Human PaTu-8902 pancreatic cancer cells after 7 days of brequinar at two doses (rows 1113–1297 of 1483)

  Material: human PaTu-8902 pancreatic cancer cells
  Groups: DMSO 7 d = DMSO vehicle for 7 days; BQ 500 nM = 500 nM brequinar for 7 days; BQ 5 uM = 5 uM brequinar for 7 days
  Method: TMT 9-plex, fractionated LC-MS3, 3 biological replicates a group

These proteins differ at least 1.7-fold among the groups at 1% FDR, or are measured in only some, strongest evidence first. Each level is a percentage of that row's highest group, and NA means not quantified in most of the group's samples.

  RNF113A E3 ubiquitin-protein ligase RNF113A — DMSO 7 d = 52, BQ 500 nM = 54, BQ 5 uM = 100
  RDH14 Retinol dehydrogenase 14 — DMSO 7 d = 57, BQ 500 nM = 90, BQ 5 uM = 100
  FKBP8 Peptidyl-prolyl cis-trans isomerase FKBP8 — DMSO 7 d = 98, BQ 500 nM = 100, BQ 5 uM = 55
  GPT2 Alanine aminotransferase 2 — DMSO 7 d = 100, BQ 500 nM = 76, BQ 5 uM = 58
  GTF2E1 General transcription factor IIE subunit 1 — DMSO 7 d = 50, BQ 500 nM = 59, BQ 5 uM = 100
  CACYBP Calcyclin-binding protein — DMSO 7 d = 100, BQ 500 nM = 55, BQ 5 uM = 54
  PGAP4 GPI-N-acetylgalactosamine transferase PGAP4 — DMSO 7 d = 54, BQ 500 nM = 100, BQ 5 uM = 79
  ABCF3 ATP-binding cassette sub-family F member 3 — DMSO 7 d = 100, BQ 500 nM = 50, BQ 5 uM = 54
  STOM Stomatin — DMSO 7 d = 55, BQ 500 nM = 100, BQ 5 uM = 96
  ETNK1 Ethanolamine kinase 1 — DMSO 7 d = 100, BQ 500 nM = 57, BQ 5 uM = 63
  MYO5C Unconventional myosin-Vc — DMSO 7 d = 100, BQ 500 nM = 66, BQ 5 uM = 50
  BRMS1L Breast cancer metastasis-suppressor 1-like protein — DMSO 7 d = 57, BQ 500 nM = 92, BQ 5 uM = 100
  ELP2 Elongator complex protein 2 — DMSO 7 d = 100, BQ 500 nM = 60, BQ 5 uM = 52
  TUBB2A Tubulin beta-2A chain — DMSO 7 d = 100, BQ 500 nM = 47, BQ 5 uM = 46
  GALNT6 Polypeptide N-acetylgalactosaminyltransferase 6 — DMSO 7 d = 56, BQ 500 nM = 100, BQ 5 uM = 75
  SUV39H1 Histone-lysine N-methyltransferase SUV39H1 — DMSO 7 d = 100, BQ 500 nM = 74, BQ 5 uM = 52
  HMG20B SWI/SNF-related matrix-associated actin-dependent regulator of chromatin subfamily E member 1-related — DMSO 7 d = 93, BQ 500 nM = 100, BQ 5 uM = 55
  MAGI3 Membrane-associated guanylate kinase, WW and PDZ domain-containing protein 3 — DMSO 7 d = 100, BQ 500 nM = 55, BQ 5 uM = 52
  EIF4B Eukaryotic translation initiation factor 4B — DMSO 7 d = 100, BQ 500 nM = 63, BQ 5 uM = 55
  TARS1 Threonine--tRNA ligase 1, cytoplasmic — DMSO 7 d = 100, BQ 500 nM = 48, BQ 5 uM = 55
  CNN2 Calponin-2 — DMSO 7 d = 100, BQ 500 nM = 56, BQ 5 uM = 51
  BMP2K BMP-2-inducible protein kinase — DMSO 7 d = 55, BQ 500 nM = 79, BQ 5 uM = 100
  CLDN3 Claudin-3 — DMSO 7 d = 57, BQ 500 nM = 97, BQ 5 uM = 100
  TBPL1 TATA box-binding protein-like 1 — DMSO 7 d = 46, BQ 500 nM = 52, BQ 5 uM = 100
  NETO2 Neuropilin and tolloid-like protein 2 — DMSO 7 d = 83, BQ 500 nM = 100, BQ 5 uM = 54
  PPM1G Protein phosphatase 1G — DMSO 7 d = 51, BQ 500 nM = 61, BQ 5 uM = 100
  DPYSL3 Dihydropyrimidinase-related protein 3 — DMSO 7 d = 100, BQ 500 nM = 50, BQ 5 uM = 47
  CD46 Membrane cofactor protein — DMSO 7 d = 52, BQ 500 nM = 100, BQ 5 uM = 72
  SARS1 Serine--tRNA ligase, cytoplasmic — DMSO 7 d = 100, BQ 500 nM = 53, BQ 5 uM = 49
  JPT2 Jupiter microtubule associated homolog 2 — DMSO 7 d = 100, BQ 500 nM = 64, BQ 5 uM = 42
  PAIP1 Polyadenylate-binding protein-interacting protein 1 — DMSO 7 d = 100, BQ 500 nM = 49, BQ 5 uM = 60
  RCCD1 RCC1 domain-containing protein 1 — DMSO 7 d = 100, BQ 500 nM = 58, BQ 5 uM = 54
  ZFTRAF1 Zinc finger TRAF-type-containing protein 1 — DMSO 7 d = 54, BQ 500 nM = 100, BQ 5 uM = 72
  ARHGAP30 Rho GTPase-activating protein 30 — DMSO 7 d = 100, BQ 500 nM = 73, BQ 5 uM = 51
  BAZ2B Bromodomain adjacent to zinc finger domain protein 2B — DMSO 7 d = 57, BQ 500 nM = 93, BQ 5 uM = 100
  CDCA3 Cell division cycle-associated protein 3 — DMSO 7 d = 52, BQ 500 nM = 81, BQ 5 uM = 100
  ARIH1 E3 ubiquitin-protein ligase ARIH1 — DMSO 7 d = 58, BQ 500 nM = 54, BQ 5 uM = 100
  S100A6 Protein S100-A6 — DMSO 7 d = 64, BQ 500 nM = 46, BQ 5 uM = 100
  TBC1D2 TBC1 domain family member 2A — DMSO 7 d = 100, BQ 500 nM = 55, BQ 5 uM = 60
  NIT1 Deaminated glutathione amidase — DMSO 7 d = 56, BQ 500 nM = 74, BQ 5 uM = 100
  ADCY3 Adenylate cyclase type 3 — DMSO 7 d = 91, BQ 500 nM = 100, BQ 5 uM = 58
  IDI1 Isopentenyl-diphosphate Delta-isomerase 1 — DMSO 7 d = 100, BQ 500 nM = 53, BQ 5 uM = 61
  SPATA20 Spermatogenesis-associated protein 20 — DMSO 7 d = 57, BQ 500 nM = 100, BQ 5 uM = 78
  RPL22 Large ribosomal subunit protein eL22 — DMSO 7 d = 100, BQ 500 nM = 80, BQ 5 uM = 53
  TUBGCP6 Gamma-tubulin complex component 6 — DMSO 7 d = 100, BQ 500 nM = 58, BQ 5 uM = 52
  ADGRG6 Adhesion G-protein coupled receptor G6 — DMSO 7 d = 87, BQ 500 nM = 100, BQ 5 uM = 53
  NBR1 Next to BRCA1 gene 1 protein — DMSO 7 d = 100, BQ 500 nM = 80, BQ 5 uM = 57
  GLG1 Golgi apparatus protein 1 — DMSO 7 d = 100, BQ 500 nM = 72, BQ 5 uM = 57
  DRG2 Developmentally-regulated GTP-binding protein 2 — DMSO 7 d = 100, BQ 500 nM = 50, BQ 5 uM = 52
  TMEM237 Transmembrane protein 237 — DMSO 7 d = 53, BQ 500 nM = 100, BQ 5 uM = 84
  ATP6V0A2 V-type proton ATPase 116 kDa subunit a 2 — DMSO 7 d = 55, BQ 500 nM = 82, BQ 5 uM = 100
  TUBA1B Tubulin alpha-1B chain — DMSO 7 d = 100, BQ 500 nM = 47, BQ 5 uM = 47
  NSMAF Protein FAN — DMSO 7 d = 100, BQ 500 nM = 62, BQ 5 uM = 53
  HEBP2 Heme-binding protein 2 — DMSO 7 d = 78, BQ 500 nM = 51, BQ 5 uM = 100
  BEND3 BEN domain-containing protein 3 — DMSO 7 d = 100, BQ 500 nM = 85, BQ 5 uM = 58
  APEX1 DNA repair nuclease/redox regulator APEX1 — DMSO 7 d = 58, BQ 500 nM = 49, BQ 5 uM = 100
  NIBAN2 Protein Niban 2 — DMSO 7 d = 100, BQ 500 nM = 55, BQ 5 uM = 61
  MON1B Vacuolar fusion protein MON1 homolog B — DMSO 7 d = 57, BQ 500 nM = 87, BQ 5 uM = 100
  SND1 Staphylococcal nuclease domain-containing protein 1 — DMSO 7 d = 100, BQ 500 nM = 82, BQ 5 uM = 57
  TICRR Treslin — DMSO 7 d = 100, BQ 500 nM = 77, BQ 5 uM = 57
  KIAA1191 Putative monooxygenase p33MONOX — DMSO 7 d = 55, BQ 500 nM = 95, BQ 5 uM = 100
  OPA3 Optic atrophy 3 protein — DMSO 7 d = 57, BQ 500 nM = 85, BQ 5 uM = 100
  SDHAF4 Succinate dehydrogenase assembly factor 4, mitochondrial — DMSO 7 d = 100, BQ 500 nM = 93, BQ 5 uM = 53
  UBFD1 Ubiquitin domain-containing protein UBFD1 — DMSO 7 d = 59, BQ 500 nM = 46, BQ 5 uM = 100
  GPS2 G protein pathway suppressor 2 — DMSO 7 d = 100, BQ 500 nM = 78, BQ 5 uM = 56
  IGFBP3 Insulin-like growth factor-binding protein 3 — DMSO 7 d = 57, BQ 500 nM = 97, BQ 5 uM = 100
  CCDC186 Coiled-coil domain-containing protein 186 — DMSO 7 d = 66, BQ 500 nM = 52, BQ 5 uM = 100
  ATP13A2 Polyamine-transporting ATPase 13A2 — DMSO 7 d = 56, BQ 500 nM = 100, BQ 5 uM = 84
  ARAP1 Arf-GAP with Rho-GAP domain, ANK repeat and PH domain-containing protein 1 — DMSO 7 d = 100, BQ 500 nM = 58, BQ 5 uM = 54
  GINS4 DNA replication complex GINS protein SLD5 — DMSO 7 d = 50, BQ 500 nM = 63, BQ 5 uM = 100
  C6orf47 Uncharacterized protein C6orf47 — DMSO 7 d = 57, BQ 500 nM = 84, BQ 5 uM = 100
  PDXP Chronophin — DMSO 7 d = 53, BQ 500 nM = 51, BQ 5 uM = 100
  ADO 2-aminoethanethiol dioxygenase — DMSO 7 d = 56, BQ 500 nM = 61, BQ 5 uM = 100
  RACK1 Small ribosomal subunit protein RACK1 — DMSO 7 d = 100, BQ 500 nM = 64, BQ 5 uM = 53
  HMGN5 High mobility group nucleosome-binding domain-containing protein 5 — DMSO 7 d = 72, BQ 500 nM = 100, BQ 5 uM = 51
  ZNF587 Zinc finger protein 587 — DMSO 7 d = 100, BQ 500 nM = 59, BQ 5 uM = 58
  OGA Protein O-GlcNAcase — DMSO 7 d = 72, BQ 500 nM = 55, BQ 5 uM = 100
  METTL2A tRNA N(3)-cytidine methyltransferase METTL2A — DMSO 7 d = 100, BQ 500 nM = 59, BQ 5 uM = 55
  NAA15 N-alpha-acetyltransferase 15, NatA auxiliary subunit — DMSO 7 d = 100, BQ 500 nM = 48, BQ 5 uM = 50
  GALK2 N-acetylgalactosamine kinase — DMSO 7 d = 56, BQ 500 nM = 51, BQ 5 uM = 100
  CLUH Clustered mitochondria protein homolog — DMSO 7 d = 100, BQ 500 nM = 51, BQ 5 uM = 50
  GMDS GDP-mannose 4,6 dehydratase — DMSO 7 d = 100, BQ 500 nM = 53, BQ 5 uM = 64
  UBA6 Ubiquitin-like modifier-activating enzyme 6 — DMSO 7 d = 64, BQ 500 nM = 52, BQ 5 uM = 100
  AKAP13 A-kinase anchor protein 13 — DMSO 7 d = 44, BQ 500 nM = 53, BQ 5 uM = 100
  RANBP3 Ran-binding protein 3 — DMSO 7 d = 54, BQ 500 nM = 66, BQ 5 uM = 100
  COMMD8 COMM domain-containing protein 8 — DMSO 7 d = 100, BQ 500 nM = 41, BQ 5 uM = 72
  COMMD7 COMM domain-containing protein 7 — DMSO 7 d = 100, BQ 500 nM = 52, BQ 5 uM = 51
  BTAF1 TATA-binding protein-associated factor 172 — DMSO 7 d = 59, BQ 500 nM = 56, BQ 5 uM = 100
  CAPNS1 Calpain small subunit 1 — DMSO 7 d = 100, BQ 500 nM = 47, BQ 5 uM = 54
  HGH1 Protein HGH1 homolog — DMSO 7 d = 100, BQ 500 nM = 56, BQ 5 uM = 54
  NUF2 Kinetochore protein Nuf2 — DMSO 7 d = 100, BQ 500 nM = 63, BQ 5 uM = 57
  ATP6V1F V-type proton ATPase subunit F — DMSO 7 d = 54, BQ 500 nM = 79, BQ 5 uM = 100
  ETFRF1 Electron transfer flavoprotein regulatory factor 1 — DMSO 7 d = 55, BQ 500 nM = 74, BQ 5 uM = 100
  COMMD2 COMM domain-containing protein 2 — DMSO 7 d = 100, BQ 500 nM = 52, BQ 5 uM = 59
  C8orf33 UPF0488 protein C8orf33 — DMSO 7 d = 100, BQ 500 nM = 58, BQ 5 uM = 71
  AKT1 RAC-alpha serine/threonine-protein kinase — DMSO 7 d = 100, BQ 500 nM = 60, BQ 5 uM = 54
  NOSIP Nitric oxide synthase-interacting protein — DMSO 7 d = 62, BQ 500 nM = 53, BQ 5 uM = 100
  ZPR1 Zinc finger protein ZPR1 — DMSO 7 d = 57, BQ 500 nM = 53, BQ 5 uM = 100
  SDHA Succinate dehydrogenase [ubiquinone] flavoprotein subunit, mitochondrial — DMSO 7 d = 100, BQ 500 nM = 79, BQ 5 uM = 57
  EEF1D Elongation factor 1-delta — DMSO 7 d = 100, BQ 500 nM = 54, BQ 5 uM = 53
  RNF223 RING finger protein 223 — DMSO 7 d = 52, BQ 500 nM = 73, BQ 5 uM = 100
  ATP5IF1 ATPase inhibitor, mitochondrial — DMSO 7 d = 53, BQ 500 nM = 100, BQ 5 uM = 88
  MAT2A S-adenosylmethionine synthase isoform type-2 — DMSO 7 d = 60, BQ 500 nM = 56, BQ 5 uM = 100
  MYO1B Unconventional myosin-Ib — DMSO 7 d = 57, BQ 500 nM = 92, BQ 5 uM = 100
  EFHD2 EF-hand domain-containing protein D2 — DMSO 7 d = 100, BQ 500 nM = 61, BQ 5 uM = 54
  NDUFAF6 NADH dehydrogenase (ubiquinone) complex I, assembly factor 6 — DMSO 7 d = 57, BQ 500 nM = 83, BQ 5 uM = 100
  GSS Glutathione synthetase — DMSO 7 d = 59, BQ 500 nM = 54, BQ 5 uM = 100
  CHCHD1 Small ribosomal subunit protein mS37 — DMSO 7 d = 53, BQ 500 nM = 100, BQ 5 uM = 78
  HAUS4 HAUS augmin-like complex subunit 4 — DMSO 7 d = 100, BQ 500 nM = 63, BQ 5 uM = 54
  ANP32B Acidic leucine-rich nuclear phosphoprotein 32 family member B — DMSO 7 d = 53, BQ 500 nM = 52, BQ 5 uM = 100
  SAV1 Protein salvador homolog 1 — DMSO 7 d = 57, BQ 500 nM = 65, BQ 5 uM = 100
  ZBTB4 Zinc finger and BTB domain-containing protein 4 — DMSO 7 d = 50, BQ 500 nM = 100, BQ 5 uM = 71
  PHAX Phosphorylated adapter RNA export protein — DMSO 7 d = 57, BQ 500 nM = 59, BQ 5 uM = 100
  CDS1 Phosphatidate cytidylyltransferase 1 — DMSO 7 d = 54, BQ 500 nM = 82, BQ 5 uM = 100
  TBC1D5 TBC1 domain family member 5 — DMSO 7 d = 100, BQ 500 nM = 68, BQ 5 uM = 56
  PDXDC1 Pyridoxal-dependent decarboxylase domain-containing protein 1 — DMSO 7 d = 73, BQ 500 nM = 57, BQ 5 uM = 100
  NSUN2 RNA cytosine C(5)-methyltransferase NSUN2 — DMSO 7 d = 56, BQ 500 nM = 74, BQ 5 uM = 100
  EIF1AD Probable RNA-binding protein EIF1AD — DMSO 7 d = 91, BQ 500 nM = 50, BQ 5 uM = 100
  TAB2 TGF-beta-activated kinase 1 and MAP3K7-binding protein 2 — DMSO 7 d = 100, BQ 500 nM = 49, BQ 5 uM = 51
  BCAR3 Breast cancer anti-estrogen resistance protein 3 — DMSO 7 d = 100, BQ 500 nM = 51, BQ 5 uM = 58
  BCL10 B-cell lymphoma/leukemia 10 — DMSO 7 d = 100, BQ 500 nM = 51, BQ 5 uM = 62
  TENT4A Terminal nucleotidyltransferase 4A — DMSO 7 d = 100, BQ 500 nM = 61, BQ 5 uM = 57
  SEL1L3 Protein sel-1 homolog 3 — DMSO 7 d = 89, BQ 500 nM = 100, BQ 5 uM = 56
  SEPTIN9 Septin-9 — DMSO 7 d = 100, BQ 500 nM = 73, BQ 5 uM = 57
  C16orf87 UPF0547 protein C16orf87 — DMSO 7 d = 55, BQ 500 nM = 78, BQ 5 uM = 100
  BIRC5 Baculoviral IAP repeat-containing protein 5 — DMSO 7 d = 56, BQ 500 nM = 97, BQ 5 uM = 100
  TBCEL Tubulin-specific chaperone cofactor E-like protein — DMSO 7 d = 76, BQ 500 nM = 51, BQ 5 uM = 100
  EPS8L2 Epidermal growth factor receptor kinase substrate 8-like protein 2 — DMSO 7 d = 100, BQ 500 nM = 57, BQ 5 uM = 63
  BZW1 eIF5-mimic protein 2 — DMSO 7 d = 100, BQ 500 nM = 65, BQ 5 uM = 56
  MAP4K4 G5E948_HUMAN Mitogen-activated protein kinase kinase kinase kinase 4 — DMSO 7 d = 100, BQ 500 nM = 77, BQ 5 uM = 56
  CAPN2 Calpain-2 catalytic subunit — DMSO 7 d = 100, BQ 500 nM = 52, BQ 5 uM = 52
  PSMG4 Proteasome assembly chaperone 4 — DMSO 7 d = 55, BQ 500 nM = 59, BQ 5 uM = 100
  FBXL18 F-box/LRR-repeat protein 18 — DMSO 7 d = 52, BQ 500 nM = 62, BQ 5 uM = 100
  RPRD1A Regulation of nuclear pre-mRNA domain-containing protein 1A — DMSO 7 d = 57, BQ 500 nM = 63, BQ 5 uM = 100
  VEZF1 Vascular endothelial zinc finger 1 — DMSO 7 d = 100, BQ 500 nM = 72, BQ 5 uM = 53
  POLE3 DNA polymerase epsilon subunit 3 — DMSO 7 d = 56, BQ 500 nM = 58, BQ 5 uM = 100
  SNX5 Sorting nexin-5 — DMSO 7 d = 100, BQ 500 nM = 54, BQ 5 uM = 59
  SERPINB9 Serpin B9 — DMSO 7 d = 55, BQ 500 nM = 52, BQ 5 uM = 100
  ACLY ATP-citrate synthase — DMSO 7 d = 55, BQ 500 nM = 55, BQ 5 uM = 100
  VDAC3 Non-selective voltage-gated ion channel VDAC3 — DMSO 7 d = 57, BQ 500 nM = 96, BQ 5 uM = 100
  UFC1 Ubiquitin-fold modifier-conjugating enzyme 1 — DMSO 7 d = 100, BQ 500 nM = 67, BQ 5 uM = 55
  RNF25 E3 ubiquitin-protein ligase RNF25 — DMSO 7 d = 61, BQ 500 nM = 53, BQ 5 uM = 100
  CCN1 CCN family member 1 — DMSO 7 d = 57, BQ 500 nM = 100, BQ 5 uM = 95
  ERP44 Endoplasmic reticulum resident protein 44 — DMSO 7 d = 55, BQ 500 nM = 89, BQ 5 uM = 100
  PPME1 Protein phosphatase methylesterase 1 — DMSO 7 d = 61, BQ 500 nM = 52, BQ 5 uM = 100
  SARG Specifically androgen-regulated gene protein — DMSO 7 d = 57, BQ 500 nM = 63, BQ 5 uM = 100
  ENPP4 Bis(5'-adenosyl)-triphosphatase ENPP4 — DMSO 7 d = 56, BQ 500 nM = 100, BQ 5 uM = 86
  DCP1A mRNA-decapping enzyme 1A — DMSO 7 d = 67, BQ 500 nM = 53, BQ 5 uM = 100
  GNPTG N-acetylglucosamine-1-phosphotransferase subunit gamma — DMSO 7 d = 57, BQ 500 nM = 100, BQ 5 uM = 81
  PRDX2 Peroxiredoxin-2 — DMSO 7 d = 64, BQ 500 nM = 53, BQ 5 uM = 100
  HDGF Hepatoma-derived growth factor — DMSO 7 d = 53, BQ 500 nM = 62, BQ 5 uM = 100
  PPID Peptidyl-prolyl cis-trans isomerase D — DMSO 7 d = 100, BQ 500 nM = 56, BQ 5 uM = 59
  TALDO1 Transaldolase — DMSO 7 d = 52, BQ 500 nM = 56, BQ 5 uM = 100
  OTUB1 Ubiquitin thioesterase OTUB1 — DMSO 7 d = 56, BQ 500 nM = 56, BQ 5 uM = 100
  RNF185 E3 ubiquitin-protein ligase RNF185 — DMSO 7 d = 100, BQ 500 nM = 90, BQ 5 uM = 55
  GLO1 Lactoylglutathione lyase — DMSO 7 d = 56, BQ 500 nM = 53, BQ 5 uM = 100
  IRAK1 Interleukin-1 receptor-associated kinase 1 — DMSO 7 d = 100, BQ 500 nM = 67, BQ 5 uM = 52
  TPT1 Translationally-controlled tumor protein — DMSO 7 d = 100, BQ 500 nM = 49, BQ 5 uM = 56
  PARP4 Protein mono-ADP-ribosyltransferase PARP4 — DMSO 7 d = 100, BQ 500 nM = 66, BQ 5 uM = 56
  AKR1C3 Aldo-keto reductase family 1 member C3 — DMSO 7 d = 54, BQ 500 nM = 68, BQ 5 uM = 100
  CHMP3 Charged multivesicular body protein 3 — DMSO 7 d = 100, BQ 500 nM = 60, BQ 5 uM = 54
  GLOD4 Glyoxalase domain-containing protein 4 — DMSO 7 d = 70, BQ 500 nM = 52, BQ 5 uM = 100
  ZDHHC23 Palmitoyltransferase ZDHHC23 — DMSO 7 d = 100, BQ 500 nM = 77, BQ 5 uM = 56
  SERPINB6 Serpin B6 — DMSO 7 d = 47, BQ 500 nM = 59, BQ 5 uM = 100
  JMY Junction-mediating and -regulatory protein — DMSO 7 d = 65, BQ 500 nM = 55, BQ 5 uM = 100
  TBC1D15 TBC1 domain family member 15 — DMSO 7 d = 100, BQ 500 nM = 53, BQ 5 uM = 59
  BIRC6 Dual E2 ubiquitin-conjugating enzyme/E3 ubiquitin-protein ligase BIRC6 — DMSO 7 d = 100, BQ 500 nM = 57, BQ 5 uM = 62
  ACO1 Cytoplasmic aconitate hydratase — DMSO 7 d = 100, BQ 500 nM = 53, BQ 5 uM = 77
  MANEA Glycoprotein endo-alpha-1,2-mannosidase — DMSO 7 d = 100, BQ 500 nM = 77, BQ 5 uM = 57
  GNG12 Guanine nucleotide-binding protein G(I)/G(S)/G(O) subunit gamma-12 — DMSO 7 d = 57, BQ 500 nM = 86, BQ 5 uM = 100
  IFIT1 Antiviral innate immune response effector IFIT1 — DMSO 7 d = 56, BQ 500 nM = 100, BQ 5 uM = 58
  PARD6B Partitioning defective 6 homolog beta — DMSO 7 d = 58, BQ 500 nM = 56, BQ 5 uM = 100
  PRKCSH Glucosidase 2 subunit beta — DMSO 7 d = 54, BQ 500 nM = 91, BQ 5 uM = 100
  AP1G2 AP-1 complex subunit gamma-like 2 — DMSO 7 d = 100, BQ 500 nM = 80, BQ 5 uM = 56
  CEP41 Centrosomal protein of 41 kDa — DMSO 7 d = 100, BQ 500 nM = 57, BQ 5 uM = 60
  RAF1 RAF proto-oncogene serine/threonine-protein kinase — DMSO 7 d = 100, BQ 500 nM = 68, BQ 5 uM = 54
  RTCA RNA 3'-terminal phosphate cyclase — DMSO 7 d = 56, BQ 500 nM = 49, BQ 5 uM = 100
  METAP2 Methionine aminopeptidase 2 — DMSO 7 d = 100, BQ 500 nM = 57, BQ 5 uM = 52
  MSMO1 Methylsterol monooxygenase 1 — DMSO 7 d = 100, BQ 500 nM = 93, BQ 5 uM = 55
  EIF5A Eukaryotic translation initiation factor 5A-1 — DMSO 7 d = 100, BQ 500 nM = 51, BQ 5 uM = 71
  GJB2 Gap junction beta-2 protein — DMSO 7 d = 57, BQ 500 nM = 100, BQ 5 uM = 84
  DPH5 Diphthine methyl ester synthase — DMSO 7 d = 100, BQ 500 nM = 49, BQ 5 uM = 49
  ZNRD2 Protein ZNRD2 — DMSO 7 d = 100, BQ 500 nM = 51, BQ 5 uM = 67
  ANXA2 Annexin A2 — DMSO 7 d = 49, BQ 500 nM = 75, BQ 5 uM = 100
  GSPT1 Eukaryotic peptide chain release factor GTP-binding subunit ERF3A — DMSO 7 d = 100, BQ 500 nM = 50, BQ 5 uM = 53